**Proteins released into culture medium by human articular cartilage explants under inflammatory cytokines, impact injury and dexamethasone**

Cartilage disks from the tibial plateau of a single donor knee were cultured for three weeks, and the medium was collected every three days as a stand-in for synovial fluid in post-traumatic osteoarthritis. Explants were left untreated, given a single compressive impact injury, exposed continuously to TNF-alpha with IL-6 and soluble IL-6 receptor, or given injury plus cytokines, each disease model with or without 100 nM dexamethasone. Dexamethasone is a synthetic glucocorticoid that dampens inflammatory signalling and is being considered to limit cartilage breakdown after joint injury.

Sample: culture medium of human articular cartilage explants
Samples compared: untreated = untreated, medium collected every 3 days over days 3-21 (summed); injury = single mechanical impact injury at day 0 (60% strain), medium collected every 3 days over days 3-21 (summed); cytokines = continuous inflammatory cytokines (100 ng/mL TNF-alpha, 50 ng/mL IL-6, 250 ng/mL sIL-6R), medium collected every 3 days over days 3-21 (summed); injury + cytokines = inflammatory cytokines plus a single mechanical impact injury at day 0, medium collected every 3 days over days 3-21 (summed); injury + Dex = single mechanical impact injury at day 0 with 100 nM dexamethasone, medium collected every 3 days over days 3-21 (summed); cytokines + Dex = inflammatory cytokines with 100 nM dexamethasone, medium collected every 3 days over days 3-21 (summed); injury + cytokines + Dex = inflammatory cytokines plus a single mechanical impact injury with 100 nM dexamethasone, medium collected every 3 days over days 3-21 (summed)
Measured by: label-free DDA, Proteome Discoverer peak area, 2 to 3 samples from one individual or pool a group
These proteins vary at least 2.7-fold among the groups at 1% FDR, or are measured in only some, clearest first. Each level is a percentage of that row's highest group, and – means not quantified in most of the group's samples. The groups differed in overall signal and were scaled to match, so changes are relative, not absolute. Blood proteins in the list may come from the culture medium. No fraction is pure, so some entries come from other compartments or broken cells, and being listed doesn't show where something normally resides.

symbol	protein id	description	untreated	injury	cytokines	injury + cytokines	injury + Dex	cytokines + Dex	injury + cytokines + Dex
CXCL8	P10145	Interleukin-8	<1	<1	88	100	<1	23	34
TNFAIP6	P98066	Tumor necrosis factor-inducible gene 6 protein	1	1	100	39	<1	50	40
CHI3L2	Q15782	Chitinase-3-like protein 2	2	<1	76	59	4	50	100
SAA1	P0DJI8	Serum amyloid A-1 protein	<1	<1	14	14	2	100	54
MMP1	P03956	Interstitial collagenase	1	<1	100	38	<1	9	7
PTX3	P26022	Pentraxin-related protein PTX3	1	<1	77	14	4	100	69
CSF1	P09603	Macrophage colony-stimulating factor 1	1	<1	45	22	<1	100	70
SPP1	P10451	Osteopontin	100	80	49	98	2	3	2
CCN2	P29279	CCN family member 2	3	4	1	4	100	10	24
ICAM1	P05362	Intercellular adhesion molecule 1	4	2	100	47	<1	19	21
LCN2	P80188	Neutrophil gelatinase-associated lipocalin	3	4	7	10	17	100	78
MMP10	P09238	Stromelysin-2	4	4	100	41	8	64	46
MMP3	P08254	Stromelysin-1	6	5	100	42	17	95	65
CHRDL2	Q6WN34	Chordin-like protein 2	100	49	23	27	<1	42	67
SERPINA3	P01011	Alpha-1-antichymotrypsin	14	7	10	8	25	100	72
CST3	P01034	Cystatin-C	12	9	9	11	56	78	100
SDC4	P31431	Syndecan-4	7	3	13	7	7	100	57
CRYAB	P02511	Alpha-crystallin B chain	100	71	1	19	13	6	14
PEPD	P12955	Xaa-Pro dipeptidase	100	75	49	14	91	20	2
C1R	P00736	Complement C1r subcomponent	17	6	42	56	30	100	81
CFB	P00751	Complement factor B	9	7	100	25	16	97	90
IGFBP7	Q16270	Insulin-like growth factor-binding protein 7	11	4	61	19	52	100	97
SEMA3D	O95025	Semaphorin-3D	63	100	44	83	4	10	5
OMD	Q99983	Osteomodulin	12	6	8	13	100	25	26
SERPINE2	P07093	Glia-derived nexin	19	24	100	81	10	62	47
CTSS	P25774	Cathepsin S	6	7	62	32	8	93	100
C3	P01024	Complement C3	10	13	26	19	23	100	75
INHBA	P08476	Inhibin beta A chain	38	99	50	100	19	7	27
COL9A3	Q14050	Collagen alpha-3(IX) chain	100	33	15	13	26	10	15
C1S	P09871	Complement C1s subcomponent	19	10	56	27	25	100	74
SERPINE1	P05121	Plasminogen activator inhibitor 1	27	100	15	33	88	13	46
H3C1	P68431	Histone H3.1	12	53	100	84	22	42	62
H4C1	P62805	Histone H4	13	52	69	100	22	35	66
SCIN	Q9Y6U3	Scinderin	100	59	14	46	42	18	49
XYLT1	Q86Y38	Xylosyltransferase 1	100	58	22	19	56	20	29
SCRG1	O75711	Scrapie-responsive protein 1	61	37	21	24	100	61	64
ACAN	P16112	Aggrecan core protein	30	41	100	91	43	88	97
VIT	Q6UXI7	Vitrin	35	39	100	75	30	77	83

Cytokine-exposed explants released the most MMP1, MMP3, MMP10, interleukin-8, ICAM1 and TSG-6, typical NF-kB-driven catabolic and inflammatory products of chondrocytes. Adding dexamethasone to cytokines strongly lowered MMP1, interleukin-8 and ICAM1, while the glucocorticoid-inducible acute-phase proteins serum amyloid A-1, lipocalin-2 and alpha-1-antichymotrypsin peaked in that condition; osteopontin was low in all dexamethasone groups. All explants came from one donor, so the replicates reflect explant-to-explant rather than person-to-person variation.